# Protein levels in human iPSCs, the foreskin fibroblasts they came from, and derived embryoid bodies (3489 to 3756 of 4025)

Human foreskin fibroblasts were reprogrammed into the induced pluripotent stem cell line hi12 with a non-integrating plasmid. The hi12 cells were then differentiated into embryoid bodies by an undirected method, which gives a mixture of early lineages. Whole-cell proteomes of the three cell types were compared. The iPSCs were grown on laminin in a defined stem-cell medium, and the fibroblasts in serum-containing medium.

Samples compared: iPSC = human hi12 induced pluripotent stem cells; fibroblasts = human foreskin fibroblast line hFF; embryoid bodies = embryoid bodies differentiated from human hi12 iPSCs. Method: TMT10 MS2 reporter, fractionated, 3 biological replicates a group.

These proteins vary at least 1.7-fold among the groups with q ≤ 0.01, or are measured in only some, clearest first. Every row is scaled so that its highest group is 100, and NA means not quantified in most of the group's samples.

Serine/arginine-rich splicing factor 10 (SRSF10): iPSC = 80, fibroblasts = 51, embryoid bodies = 100; Vascular endothelial growth factor receptor 1 (FLT1): iPSC = 100, fibroblasts = 81, embryoid bodies = 44; Ubiquitin-conjugating enzyme E2 J1 (UBE2J1): iPSC = 55, fibroblasts = 100, embryoid bodies = 68; Calcineurin B homologous protein 1 (CHP1): iPSC = 65, fibroblasts = 100, embryoid bodies = 58; N(6)-adenosine-methyltransferase catalytic subunit METTL3 (METTL3): iPSC = 100, fibroblasts = 57, embryoid bodies = 97; Cotranscriptional regulator ARB2A (ARB2A): iPSC = 52, fibroblasts = 100, embryoid bodies = 83; Mechanosensitive cation channel TMEM63A (TMEM63A): iPSC = 59, fibroblasts = 100, embryoid bodies = 34; Developmentally-regulated GTP-binding protein 1 (DRG1): iPSC = 100, fibroblasts = 51, embryoid bodies = 87; OTU domain-containing protein 3 (OTUD3): iPSC = 39, fibroblasts = 43, embryoid bodies = 100; Tyrosine-protein phosphatase non-receptor type 9 (PTPN9): iPSC = 69, fibroblasts = 100, embryoid bodies = 54; V-type proton ATPase subunit B, brain isoform (ATP6V1B2): iPSC = 56, fibroblasts = 100, embryoid bodies = 56; GPN-loop GTPase 1 (GPN1): iPSC = 99, fibroblasts = 56, embryoid bodies = 100; Protein arginine N-methyltransferase 6 (PRMT6): iPSC = 99, fibroblasts = 49, embryoid bodies = 100; CDK5 and ABL1 enzyme substrate 1 (CABLES1): iPSC = 77, fibroblasts = 100, embryoid bodies = 44; Pyrroline-5-carboxylate reductase 2 (PYCR2): iPSC = 100, fibroblasts = 57, embryoid bodies = 63; FGFR1 oncogene partner 2 (FGFR1OP2): iPSC = 100, fibroblasts = 48, embryoid bodies = 97.
DNA-directed RNA polymerase I subunit RPA34 (POLR1G): iPSC = 100, fibroblasts = 42, embryoid bodies = 77; Peroxisomal acyl-coenzyme A oxidase 3 (ACOX3): iPSC = 39, fibroblasts = 100, embryoid bodies = 76; Putative PIP5K1A and PSMD4-like protein (PIPSL): iPSC = 67, fibroblasts = 100, embryoid bodies = 49; Deoxynucleoside triphosphate triphosphohydrolase SAMHD1 (SAMHD1): iPSC = 100, fibroblasts = 69, embryoid bodies = 57; Cytoplasmic dynein 1 intermediate chain 2 (DYNC1I2): iPSC = 42, fibroblasts = 100, embryoid bodies = 46; tRNA (cytosine(72)-C(5))-methyltransferase NSUN6 (NSUN6): iPSC = 88, fibroblasts = 49, embryoid bodies = 100; Zinc finger CCCH domain-containing protein 14 (ZC3H14): iPSC = 94, fibroblasts = 57, embryoid bodies = 100; RWD domain-containing protein 1 (RWDD1): iPSC = 71, fibroblasts = 100, embryoid bodies = 56; Iron-responsive element-binding protein 2 (IREB2): iPSC = 56, fibroblasts = 100, embryoid bodies = 86; Mitochondrial potassium channel ATP-binding subunit (ABCB8): iPSC = 90, fibroblasts = 100, embryoid bodies = 45; Histone acetyltransferase KAT2A (KAT2A): iPSC = 98, fibroblasts = 46, embryoid bodies = 100; Misshapen-like kinase 1 (MINK1): iPSC = 63, fibroblasts = 100, embryoid bodies = 54; Nuclear receptor 2C2-associated protein (NR2C2AP): iPSC = 51, fibroblasts = 100, embryoid bodies = 58; Target of EGR1 protein 1 (TOE1): iPSC = 82, fibroblasts = 56, embryoid bodies = 100; Elongator complex protein 2 (ELP2): iPSC = 100, fibroblasts = 58, embryoid bodies = 73; DNA-binding protein RFX7 (RFX7): iPSC = 83, fibroblasts = 41, embryoid bodies = 100.
AMP deaminase 2 (AMPD2): iPSC = 54, fibroblasts = 100, embryoid bodies = 61; Protein disulfide isomerase CRELD2 (CRELD2): iPSC = 41, fibroblasts = 100, embryoid bodies = 60; Hyaluronan and proteoglycan link protein 1 (HAPLN1): iPSC = 53, fibroblasts = 62, embryoid bodies = 100; Stathmin (STMN1): iPSC = 71, fibroblasts = 50, embryoid bodies = 100; Interferon-related developmental regulator 2 (IFRD2): iPSC = 100, fibroblasts = 53, embryoid bodies = 52; snRNA-activating protein complex subunit 1 (SNAPC1): iPSC = 100, fibroblasts = 51, embryoid bodies = 72; rRNA methyltransferase 1, mitochondrial (MRM1): iPSC = 100, fibroblasts = 44, embryoid bodies = 49; Notchless protein homolog 1 (NLE1): iPSC = 100, fibroblasts = 48, embryoid bodies = 65; Serine/threonine-protein kinase tousled-like 2 (TLK2): iPSC = 76, fibroblasts = 52, embryoid bodies = 100; Calcium uniporter regulatory subunit MCUb, mitochondrial (MCUB): iPSC = 86, fibroblasts = 100, embryoid bodies = 47; CCAAT/enhancer-binding protein gamma (CEBPG): iPSC = 91, fibroblasts = 55, embryoid bodies = 100; Trimeric intracellular cation channel type B (TMEM38B): iPSC = 54, fibroblasts = 100, embryoid bodies = 89; Ubiquitin carboxyl-terminal hydrolase isozyme L1 (UCHL1): iPSC = 100, fibroblasts = 37, embryoid bodies = 68; Periphilin 1 (PPHLN1): iPSC = 81, fibroblasts = 56, embryoid bodies = 100; Small ribosomal subunit protein bS1m (MRPS28): iPSC = 100, fibroblasts = 56, embryoid bodies = 70; AH receptor-interacting protein (AIP): iPSC = 55, fibroblasts = 100, embryoid bodies = 84.
Zinc finger protein 428 (ZNF428): iPSC = 49, fibroblasts = 70, embryoid bodies = 100; Nucleolar and spindle-associated protein 1 (NUSAP1): iPSC = 80, fibroblasts = 53, embryoid bodies = 100; Transducin beta-like protein 3 (TBL3): iPSC = 100, fibroblasts = 56, embryoid bodies = 79; Actin filament-associated protein 1-like 2 (AFAP1L2): iPSC = 67, fibroblasts = 47, embryoid bodies = 100; SH3 domain-binding protein 1 (SH3BP1/BARGIN): iPSC = 100, fibroblasts = 57, embryoid bodies = 81; Pseudouridylate synthase RPUSD2 (RPUSD2): iPSC = 96, fibroblasts = 55, embryoid bodies = 100; Nitric oxide synthase-interacting protein (NOSIP): iPSC = 100, fibroblasts = 57, embryoid bodies = 94; Pre-mRNA-splicing factor CWC25 homolog (CWC25): iPSC = 87, fibroblasts = 57, embryoid bodies = 100; Zinc finger C3H1 domain-containing protein (ZFC3H1): iPSC = 100, fibroblasts = 51, embryoid bodies = 92; Zinc finger CCHC domain-containing protein 17 (ZCCHC17): iPSC = 81, fibroblasts = 54, embryoid bodies = 100; Protein CUSTOS (CUSTOS): iPSC = 82, fibroblasts = 53, embryoid bodies = 100; Sterol regulatory element-binding protein 1 (SREBF1): iPSC = 100, fibroblasts = 75, embryoid bodies = 53; Ankyrin repeat and SOCS box protein 1 (ASB1): iPSC = 67, fibroblasts = 100, embryoid bodies = 44; Dolichyl-phosphate beta-glucosyltransferase (ALG5): iPSC = 60, fibroblasts = 100, embryoid bodies = 55; NADH-cytochrome b5 reductase 2 (CYB5R2): iPSC = 96, fibroblasts = 100, embryoid bodies = 54; NF-kappa-B inhibitor-interacting Ras-like protein 2 (NKIRAS2): iPSC = 85, fibroblasts = 53, embryoid bodies = 100.
Probable carboxypeptidase X1 (CPXM1): iPSC = 100, fibroblasts = 43, embryoid bodies = 94; Mitogen-activated protein kinase 12 (MAPK12): iPSC = 50, fibroblasts = 100, embryoid bodies = 72; CCR4-NOT transcription complex subunit 10 (CNOT10): iPSC = 100, fibroblasts = 56, embryoid bodies = 80; U1 small nuclear ribonucleoprotein C (SNRPC): iPSC = 63, fibroblasts = 52, embryoid bodies = 100; Oxysterol-binding protein-related protein 8 (OSBPL8): iPSC = 54, fibroblasts = 100, embryoid bodies = 71; E2F-associated phosphoprotein (EAPP): iPSC = 100, fibroblasts = 55, embryoid bodies = 97; Cytochrome b-c1 complex subunit 9 (UQCR10): iPSC = 100, fibroblasts = 78, embryoid bodies = 51; Disco-interacting protein 2 homolog C (DIP2C): iPSC = 57, fibroblasts = 100, embryoid bodies = 57; Ribosomal biogenesis factor (RBIS): iPSC = 100, fibroblasts = 54, embryoid bodies = 92; PHD finger protein 20 (PHF20): iPSC = 100, fibroblasts = 47, embryoid bodies = 65; Coiled-coil domain-containing protein 174 (CCDC174): iPSC = 83, fibroblasts = 48, embryoid bodies = 100; Chromodomain-helicase-DNA-binding protein 1-like (CHD1L): iPSC = 92, fibroblasts = 56, embryoid bodies = 100; Mitochondrial import inner membrane translocase subunit TIM14 (DNAJC19): iPSC = 100, fibroblasts = 57, embryoid bodies = 78; Phosphatidylinositol 4-kinase alpha (PI4KA): iPSC = 43, fibroblasts = 100, embryoid bodies = 47; Glucose 1,6-bisphosphate synthase (PGM2L1): iPSC = 100, fibroblasts = 55, embryoid bodies = 50; Ras-related protein Rab-34 (RAB34): iPSC = 100, fibroblasts = 89, embryoid bodies = 52.
Rab3 GTPase-activating protein catalytic subunit (RAB3GAP1): iPSC = 67, fibroblasts = 100, embryoid bodies = 54; Protein cordon-bleu (COBL): iPSC = 100, fibroblasts = 49, embryoid bodies = 41; IST1 homolog (IST1): iPSC = 88, fibroblasts = 55, embryoid bodies = 100; tRNA endonuclease ANKZF1 (ANKZF1): iPSC = 100, fibroblasts = 55, embryoid bodies = 69; Transcription factor E3 (TFE3): iPSC = 59, fibroblasts = 100, embryoid bodies = 48; Mitochondrial import receptor subunit TOM20 homolog (TOMM20): iPSC = 100, fibroblasts = 56, embryoid bodies = 72; Ubiquitin-like protein ISG15 (ISG15): iPSC = 44, fibroblasts = 100, embryoid bodies = 47; von Willebrand factor A domain-containing protein 8 (VWA8): iPSC = 82, fibroblasts = 100, embryoid bodies = 53; Aldehyde dehydrogenase, mitochondrial (ALDH2): iPSC = 61, fibroblasts = 57, embryoid bodies = 100; tRNA N(3)-cytidine methyltransferase METTL2A (METTL2A): iPSC = 100, fibroblasts = 55, embryoid bodies = 66; Phosphatidylinositol 3-kinase regulatory subunit beta (PIK3R2): iPSC = 54, fibroblasts = 100, embryoid bodies = 52; Heat shock 70 kDa protein 4 (HSPA4): iPSC = 100, fibroblasts = 53, embryoid bodies = 76; Katanin p60 ATPase-containing subunit A-like 1 (KATNAL1): iPSC = 48, fibroblasts = 100, embryoid bodies = 57; Lysine-specific demethylase 5A (KDM5A): iPSC = 57, fibroblasts = 49, embryoid bodies = 100; Atypical kinase COQ8A, mitochondrial (COQ8A): iPSC = 100, fibroblasts = 51, embryoid bodies = 59; T-complex protein 11-like protein 1 (TCP11L1): iPSC = 52, fibroblasts = 100, embryoid bodies = 59.
Guanosine-3',5'-bis(diphosphate) 3'-pyrophosphohydrolase MESH1 (HDDC3): iPSC = 61, fibroblasts = 100, embryoid bodies = 51; Fanconi anemia group J protein (BRIP1): iPSC = 83, fibroblasts = 51, embryoid bodies = 100; Ribosome biogenesis protein NSA2 homolog (NSA2): iPSC = 100, fibroblasts = 51, embryoid bodies = 87; Splicing factor 3A subunit 2 (SF3A2): iPSC = 86, fibroblasts = 56, embryoid bodies = 100; Osteoclast-stimulating factor 1 (OSTF1): iPSC = 47, fibroblasts = 100, embryoid bodies = 39; E3 ubiquitin-protein ligase HECW1 (HECW1): iPSC = 97, fibroblasts = 100, embryoid bodies = 44; Glycosaminoglycan xylosylkinase (FAM20B): iPSC = 42, fibroblasts = 100, embryoid bodies = 70; Coiled-coil domain-containing protein 71 (CCDC71): iPSC = 74, fibroblasts = 39, embryoid bodies = 100; Protein MIS12 homolog (MIS12): iPSC = 73, fibroblasts = 55, embryoid bodies = 100; Oxidation resistance protein 1 (OXR1): iPSC = 56, fibroblasts = 100, embryoid bodies = 65; Eukaryotic translation initiation factor 3 subunit C-like protein (EIF3CL): iPSC = 100, fibroblasts = 45, embryoid bodies = 70; Guanine nucleotide-binding protein G(i) subunit alpha-2 (GNAI2): iPSC = 52, fibroblasts = 100, embryoid bodies = 59; Integral membrane protein 2B (ITM2B): iPSC = 100, fibroblasts = 86, embryoid bodies = 39; Proteasome activator complex subunit 3 (PSME3): iPSC = 100, fibroblasts = 55, embryoid bodies = 96; Gephyrin (GPHN): iPSC = 60, fibroblasts = 57, embryoid bodies = 100; DNA primase large subunit (PRIM2): iPSC = 100, fibroblasts = 54, embryoid bodies = 95.
Histone-lysine N-methyltransferase SETD1A (SETD1A): iPSC = 78, fibroblasts = 54, embryoid bodies = 100; Arf-GAP with coiled-coil, ANK repeat and PH domain-containing protein 2 (ACAP2): iPSC = 52, fibroblasts = 100, embryoid bodies = 50; Dimethyladenosine transferase 1, mitochondrial (TFB1M): iPSC = 100, fibroblasts = 48, embryoid bodies = 57; Cyclin-dependent kinase 13 (CDK13): iPSC = 78, fibroblasts = 52, embryoid bodies = 100; Exopolyphosphatase PRUNE1 (PRUNE1): iPSC = 96, fibroblasts = 48, embryoid bodies = 100; ER membrane protein complex subunit 5 (MMGT1): iPSC = 62, fibroblasts = 100, embryoid bodies = 45; Calpain-7 (CAPN7): iPSC = 43, fibroblasts = 100, embryoid bodies = 66; Presenilin-1 (PSEN1): iPSC = 59, fibroblasts = 100, embryoid bodies = 45; Calcium-binding protein 39 (CAB39): iPSC = 48, fibroblasts = 100, embryoid bodies = 49; Adrenocortical dysplasia protein homolog (ACD): iPSC = 100, fibroblasts = 45, embryoid bodies = 70; DNA replication ATP-dependent helicase/nuclease DNA2 (DNA2): iPSC = 83, fibroblasts = 100, embryoid bodies = 53; Kazrin (KAZN): iPSC = 49, fibroblasts = 71, embryoid bodies = 100; Lysine-specific demethylase RSBN1L (RSBN1L): iPSC = 92, fibroblasts = 58, embryoid bodies = 100; FAD-linked sulfhydryl oxidase ALR (GFER): iPSC = 100, fibroblasts = 57, embryoid bodies = 82; Zinc finger protein 593 (ZNF593): iPSC = 98, fibroblasts = 52, embryoid bodies = 100; ORM1-like protein 3 (ORMDL3): iPSC = 80, fibroblasts = 100, embryoid bodies = 48.
Protein C-mannosyl-transferase DPY19L3 (DPY19L3): iPSC = 51, fibroblasts = 37, embryoid bodies = 100; NEDD4-like E3 ubiquitin-protein ligase WWP2 (WWP2): iPSC = 90, fibroblasts = 100, embryoid bodies = 49; Phosphatidylinositol transfer protein alpha isoform (PITPNA): iPSC = 47, fibroblasts = 100, embryoid bodies = 53; Periplakin (PPL): iPSC = 100, fibroblasts = 55, embryoid bodies = 81; Phospholipid hydroperoxide glutathione peroxidase GPX4 (GPX4): iPSC = 64, fibroblasts = 100, embryoid bodies = 55; Methionine synthase reductase (MTRR): iPSC = 67, fibroblasts = 100, embryoid bodies = 45; Glycoprotein-N-acetylgalactosamine 3-beta-galactosyltransferase 1 (C1GALT1): iPSC = 79, fibroblasts = 100, embryoid bodies = 51; Vascular endothelial zinc finger 1 (VEZF1): iPSC = 62, fibroblasts = 44, embryoid bodies = 100; Calmodulin-lysine N-methyltransferase (CAMKMT): iPSC = 91, fibroblasts = 53, embryoid bodies = 100; Serine/threonine-protein phosphatase 6 regulatory subunit 2 (PPP6R2): iPSC = 51, fibroblasts = 100, embryoid bodies = 68; Probable RNA-binding protein 23 (RBM23): iPSC = 54, fibroblasts = 51, embryoid bodies = 100; Ras-related protein Rab-9A (RAB9A): iPSC = 74, fibroblasts = 100, embryoid bodies = 55; Junctional adhesion molecule C (JAM3): iPSC = 42, fibroblasts = 100, embryoid bodies = 97; Phosphatidate phosphatase LPIN2 (LPIN2): iPSC = 54, fibroblasts = 100, embryoid bodies = 61; Serine/threonine-protein kinase 24 (STK24): iPSC = 70, fibroblasts = 100, embryoid bodies = 55; BBSome complex member BBS7 (BBS7): iPSC = 52, fibroblasts = 100, embryoid bodies = 60.
Heterogeneous nuclear ribonucleoprotein L-like (HNRNPLL): iPSC = 75, fibroblasts = 56, embryoid bodies = 100; Deoxycytidine kinase (DCK): iPSC = 49, fibroblasts = 100, embryoid bodies = 57; Protein DDI1 homolog 2 (DDI2): iPSC = 93, fibroblasts = 52, embryoid bodies = 100; DnaJ homolog subfamily B member 6 (DNAJB6): iPSC = 100, fibroblasts = 54, embryoid bodies = 60; Brefeldin A-inhibited guanine nucleotide-exchange protein 1 (ARFGEF1): iPSC = 100, fibroblasts = 60, embryoid bodies = 55; Protein N-terminal asparagine amidohydrolase (NTAN1): iPSC = 56, fibroblasts = 100, embryoid bodies = 56; Cyclin-dependent kinase 2 (CDK2): iPSC = 70, fibroblasts = 55, embryoid bodies = 100; DNA polymerase subunit gamma-1 (POLG): iPSC = 100, fibroblasts = 57, embryoid bodies = 77; tRNA-uridine aminocarboxypropyltransferase 2 (DTWD2): iPSC = 100, fibroblasts = 51, embryoid bodies = 84; Serine/threonine-protein kinase VRK1 (VRK1): iPSC = 100, fibroblasts = 51, embryoid bodies = 98; RNA binding protein fox-1 homolog (RBFOX2): iPSC = 50, fibroblasts = 100, embryoid bodies = 51; Deoxyhypusine synthase (DHPS): iPSC = 100, fibroblasts = 55, embryoid bodies = 79; RNA exonuclease 4 (REXO4): iPSC = 100, fibroblasts = 57, embryoid bodies = 83; GPI-anchor transamidase component PIGS (PIGS): iPSC = 46, fibroblasts = 100, embryoid bodies = 48; DNA-directed RNA polymerases I, II, and III subunit RPABC4 (POLR2K): iPSC = 100, fibroblasts = 45, embryoid bodies = 99; Quinone oxidoreductase PIG3 (TP53I3): iPSC = 57, fibroblasts = 100, embryoid bodies = 54.
Transcription initiation factor TFIID subunit 4 (TAF4): iPSC = 100, fibroblasts = 55, embryoid bodies = 96; Septin-8 (SEPTIN8): iPSC = 53, fibroblasts = 100, embryoid bodies = 93; Emerin (EMD): iPSC = 74, fibroblasts = 100, embryoid bodies = 56; Mapk-regulated corepressor-interacting protein 1 (MCRIP1): iPSC = 57, fibroblasts = 100, embryoid bodies = 73; Translocon-associated protein subunit gamma (SSR3): iPSC = 60, fibroblasts = 100, embryoid bodies = 54; Glycerol-3-phosphate dehydrogenase 1-like protein (GPD1L): iPSC = 67, fibroblasts = 100, embryoid bodies = 57; Polycomb protein EED (EED): iPSC = 87, fibroblasts = 50, embryoid bodies = 100; Alpha-1,3/1,6-mannosyltransferase ALG2 (ALG2): iPSC = 57, fibroblasts = 100, embryoid bodies = 44; RING finger and SPRY domain-containing protein 1 (RSPRY1): iPSC = 47, fibroblasts = 100, embryoid bodies = 62; Rho GTPase-activating protein 31 (ARHGAP31): iPSC = 49, fibroblasts = 100, embryoid bodies = 64; Aryl hydrocarbon receptor nuclear translocator (ARNT): iPSC = 51, fibroblasts = 100, embryoid bodies = 36; WD repeat-containing protein 46 (WDR46): iPSC = 100, fibroblasts = 54, embryoid bodies = 91; Neutral alpha-glucosidase AB (GANAB): iPSC = 54, fibroblasts = 100, embryoid bodies = 68; Protein capicua homolog (CIC): iPSC = 50, fibroblasts = 100, embryoid bodies = 65; Nuclear ubiquitous casein and cyclin-dependent kinase substrate 1 (NUCKS1): iPSC = 69, fibroblasts = 53, embryoid bodies = 100; Eukaryotic translation initiation factor 4E-binding protein 2 (EIF4EBP2): iPSC = 82, fibroblasts = 41, embryoid bodies = 100.
Receptor expression-enhancing protein 5 (REEP5): iPSC = 62, fibroblasts = 100, embryoid bodies = 42; TELO2-interacting protein 2 (TTI2): iPSC = 91, fibroblasts = 54, embryoid bodies = 100; Survival of motor neuron-related-splicing factor 30 (SMNDC1): iPSC = 85, fibroblasts = 47, embryoid bodies = 100; Protein sel-1 homolog 3 (SEL1L3): iPSC = 100, fibroblasts = 41, embryoid bodies = 69; Plasma alpha-L-fucosidase (FUCA2): iPSC = 78, fibroblasts = 100, embryoid bodies = 45; 5-formyltetrahydrofolate cyclo-ligase (MTHFS): iPSC = 100, fibroblasts = 52, embryoid bodies = 76; NADPH-dependent 3-demethoxyubiquinone 3-hydroxylase, mitochondrial (COQ7): iPSC = 100, fibroblasts = 50, embryoid bodies = 73; UPF0235 protein C15orf40 (C15orf40): iPSC = 69, fibroblasts = 100, embryoid bodies = 58; Polynucleotide 5'-hydroxyl-kinase NOL9 (NOL9): iPSC = 69, fibroblasts = 50, embryoid bodies = 100; Protein phosphatase inhibitor 2 (PPP1R2/PPP1R2B): iPSC = 56, fibroblasts = 100, embryoid bodies = 61; RNA-binding E3 ubiquitin-protein ligase MEX3C (MEX3C): iPSC = 100, fibroblasts = 47, embryoid bodies = 79; Axin interactor, dorsalization-associated protein (AIDA): iPSC = 57, fibroblasts = 100, embryoid bodies = 68; Mesencephalic astrocyte-derived neurotrophic factor (MANF): iPSC = 52, fibroblasts = 100, embryoid bodies = 64; Protein FAM32A (FAM32A): iPSC = 61, fibroblasts = 52, embryoid bodies = 100; Membrane-associated phosphatidylinositol transfer protein 1 (PITPNM1): iPSC = 49, fibroblasts = 66, embryoid bodies = 100; Guanine nucleotide-binding protein subunit beta-like protein 1 (GNB1L): iPSC = 58, fibroblasts = 100, embryoid bodies = 57.
Condensin-2 complex subunit D3 (NCAPD3): iPSC = 100, fibroblasts = 57, embryoid bodies = 94; E3 ubiquitin-protein ligase TRIM65 (TRIM65): iPSC = 100, fibroblasts = 55, embryoid bodies = 79; GTPase Era, mitochondrial (ERAL1): iPSC = 100, fibroblasts = 55, embryoid bodies = 84; Alpha-1,2-mannosyltransferase ALG9 (ALG9): iPSC = 55, fibroblasts = 100, embryoid bodies = 73; Armadillo-like helical domain-containing protein 3 (ARMH3): iPSC = 53, fibroblasts = 100, embryoid bodies = 53; Vesicle transport protein SEC20 (BNIP1): iPSC = 74, fibroblasts = 100, embryoid bodies = 54; TBC1 domain family member 10A (TBC1D10A): iPSC = 50, fibroblasts = 100, embryoid bodies = 63; COMM domain-containing protein 1 (COMMD1): iPSC = 49, fibroblasts = 100, embryoid bodies = 66; Sodium-coupled neutral amino acid symporter 1 (SLC38A1): iPSC = 100, fibroblasts = 56, embryoid bodies = 64; Acyl-CoA-binding domain-containing protein 6 (ACBD6): iPSC = 100, fibroblasts = 79, embryoid bodies = 51; Very long chain fatty acid elongase 5 (ELOVL5): iPSC = 84, fibroblasts = 100, embryoid bodies = 43; Protein MMS22-like (MMS22L): iPSC = 70, fibroblasts = 46, embryoid bodies = 100; Haloacid dehalogenase-like hydrolase domain-containing 5 (HDHD5): iPSC = 67, fibroblasts = 42, embryoid bodies = 100; Transcription factor Sp3 (SP3): iPSC = 76, fibroblasts = 52, embryoid bodies = 100; 3-mercaptopyruvate sulfurtransferase (MPST): iPSC = 73, fibroblasts = 57, embryoid bodies = 100; MICOS complex subunit MIC26 (APOO): iPSC = 83, fibroblasts = 47, embryoid bodies = 100.
Guanine nucleotide-binding protein G(q) subunit alpha (GNAQ): iPSC = 57, fibroblasts = 100, embryoid bodies = 52; Zinc finger HIT domain-containing protein 2 (ZNHIT2): iPSC = 100, fibroblasts = 50, embryoid bodies = 68; WD repeat-containing protein 76 (WDR76): iPSC = 75, fibroblasts = 42, embryoid bodies = 100; Macrophage immunometabolism regulator (MACIR): iPSC = 63, fibroblasts = 52, embryoid bodies = 100; Inositol polyphosphate-4-phosphatase type I A (INPP4A): iPSC = 43, fibroblasts = 100, embryoid bodies = 84; Cold-inducible RNA-binding protein (CIRBP): iPSC = 54, fibroblasts = 71, embryoid bodies = 100; Actin, cytoplasmic 2 (ACTG1): iPSC = 38, fibroblasts = 100, embryoid bodies = 60; Y-box-binding protein 1 (YBX1): iPSC = 72, fibroblasts = 100, embryoid bodies = 39; Dolichyl-diphosphooligosaccharide--protein glycosyltransferase subunit 2 (RPN2): iPSC = 57, fibroblasts = 100, embryoid bodies = 45; Histamine N-methyltransferase (HNMT): iPSC = 100, fibroblasts = 56, embryoid bodies = 98; E3 ubiquitin-protein ligase TRIM13 (TRIM13): iPSC = 84, fibroblasts = 50, embryoid bodies = 100; Molybdenum cofactor biosynthesis protein 1 (MOCS1): iPSC = 100, fibroblasts = 56, embryoid bodies = 89; Cytochrome c oxidase assembly factor 7 (COA7): iPSC = 100, fibroblasts = 54, embryoid bodies = 77; LYR motif-containing protein 2 (LYRM2): iPSC = 55, fibroblasts = 94, embryoid bodies = 100; U2 small nuclear ribonucleoprotein auxiliary factor 35 kDa subunit-related protein 2 (ZRSR2/ZRSR2P1): iPSC = 87, fibroblasts = 51, embryoid bodies = 100; Profilin (PFN2): iPSC = 57, fibroblasts = 100, embryoid bodies = 99.
Ephrin type-A receptor 2 (EPHA2): iPSC = 53, fibroblasts = 84, embryoid bodies = 100; Bombesin receptor-activated protein C6orf89 (C6orf89): iPSC = 51, fibroblasts = 100, embryoid bodies = 63; Rab-like protein 3 (RABL3): iPSC = 62, fibroblasts = 100, embryoid bodies = 50; Nuclear receptor coactivator 2 (NCOA2): iPSC = 78, fibroblasts = 43, embryoid bodies = 100; Non-structural maintenance of chromosomes element 4 homolog A (NSMCE4A): iPSC = 100, fibroblasts = 56, embryoid bodies = 100; ATP-dependent DNA helicase Q5 (RECQL5): iPSC = 100, fibroblasts = 56, embryoid bodies = 90; Trafficking protein particle complex subunit 10 (TRAPPC10): iPSC = 59, fibroblasts = 100, embryoid bodies = 50; Cytoplasmic FMR1-interacting protein 1 (CYFIP1): iPSC = 54, fibroblasts = 100, embryoid bodies = 54; MAPK-interacting and spindle-stabilizing protein-like (MAPK1IP1L): iPSC = 69, fibroblasts = 43, embryoid bodies = 100; Epidermal growth factor receptor kinase substrate 8-like protein 1 (EPS8L1): iPSC = 100, fibroblasts = 40, embryoid bodies = 52; SPRY domain-containing protein 4 (SPRYD4): iPSC = 96, fibroblasts = 100, embryoid bodies = 55; Solute carrier family 38 member 10 (SLC38A10): iPSC = 39, fibroblasts = 100, embryoid bodies = 40; Cx9C motif-containing protein 4 (CMC4): iPSC = 52, fibroblasts = 100, embryoid bodies = 61; Mitogen-activated protein kinase kinase kinase kinase 5 (MAP4K5): iPSC = 60, fibroblasts = 100, embryoid bodies = 56; Far upstream element-binding protein 1 (FUBP1): iPSC = 84, fibroblasts = 48, embryoid bodies = 100; Sodium-coupled neutral amino acid transporter 7 (SLC38A7): iPSC = 66, fibroblasts = 100, embryoid bodies = 49.
Hsp90 co-chaperone Cdc37-like 1 (CDC37L1): iPSC = 100, fibroblasts = 61, embryoid bodies = 55; Phosphoribosyltransferase domain-containing protein 1 (PRTFDC1): iPSC = 64, fibroblasts = 100, embryoid bodies = 55; Zinc finger and BTB domain-containing protein 48 (ZBTB48): iPSC = 100, fibroblasts = 52, embryoid bodies = 94; Grancalcin (GCA): iPSC = 100, fibroblasts = 48, embryoid bodies = 95; NAD(+) hydrolase SARM1 (SARM1): iPSC = 57, fibroblasts = 96, embryoid bodies = 100; 7-methylguanosine phosphate-specific 5'-nucleotidase (NT5C3B): iPSC = 83, fibroblasts = 51, embryoid bodies = 100; GTP-binding protein 1 (GTPBP1): iPSC = 89, fibroblasts = 54, embryoid bodies = 100; Ubiquitin-fold modifier 1 (UFM1): iPSC = 43, fibroblasts = 100, embryoid bodies = 47; Vesicle-associated membrane protein-associated protein A (VAPA): iPSC = 50, fibroblasts = 100, embryoid bodies = 63; RalBP1-associated Eps domain-containing protein 1 (REPS1): iPSC = 86, fibroblasts = 55, embryoid bodies = 100; Phosphatidylserine decarboxylase proenzyme, mitochondrial (PISD): iPSC = 100, fibroblasts = 52, embryoid bodies = 67; EP300-interacting inhibitor of differentiation 2 (EID2): iPSC = 79, fibroblasts = 51, embryoid bodies = 100; Zinc finger protein RFP (TRIM27): iPSC = 100, fibroblasts = 51, embryoid bodies = 80; Mannosyl-oligosaccharide 1,2-alpha-mannosidase IB (MAN1A2): iPSC = 48, fibroblasts = 100, embryoid bodies = 67; Protein O-mannose kinase (POMK): iPSC = 78, fibroblasts = 55, embryoid bodies = 100; Tubulin gamma-1 chain (TUBG1/TUBG2): iPSC = 62, fibroblasts = 100, embryoid bodies = 56.
Catechol O-methyltransferase domain-containing protein 1 (COMTD1): iPSC = 100, fibroblasts = 51, embryoid bodies = 64; CCHC-type zinc finger nucleic acid binding protein (CNBP): iPSC = 100, fibroblasts = 53, embryoid bodies = 88; Bifunctional coenzyme A synthase (COASY): iPSC = 69, fibroblasts = 100, embryoid bodies = 57; Titin (TTN): iPSC = 100, fibroblasts = 45, embryoid bodies = 74; DCN1-like protein 3 (DCUN1D3): iPSC = 59, fibroblasts = 100, embryoid bodies = 53; Collagen alpha-1(XVII) chain (COL17A1): iPSC = 100, fibroblasts = 97, embryoid bodies = 52; Histone H2B type 1-L (H2BC13): iPSC = 67, fibroblasts = 39, embryoid bodies = 100; Spindle and centriole-associated protein 1 (SPICE1): iPSC = 90, fibroblasts = 58, embryoid bodies = 100; rRNA N(6)-adenosine-methyltransferase METTL5 (METTL5): iPSC = 100, fibroblasts = 57, embryoid bodies = 80; Polymerase delta-interacting protein 3 (POLDIP3): iPSC = 86, fibroblasts = 58, embryoid bodies = 100; Glycogen [starch] synthase, muscle (GYS1): iPSC = 49, fibroblasts = 100, embryoid bodies = 72; Succinate-semialdehyde dehydrogenase, mitochondrial (ALDH5A1): iPSC = 39, fibroblasts = 51, embryoid bodies = 100.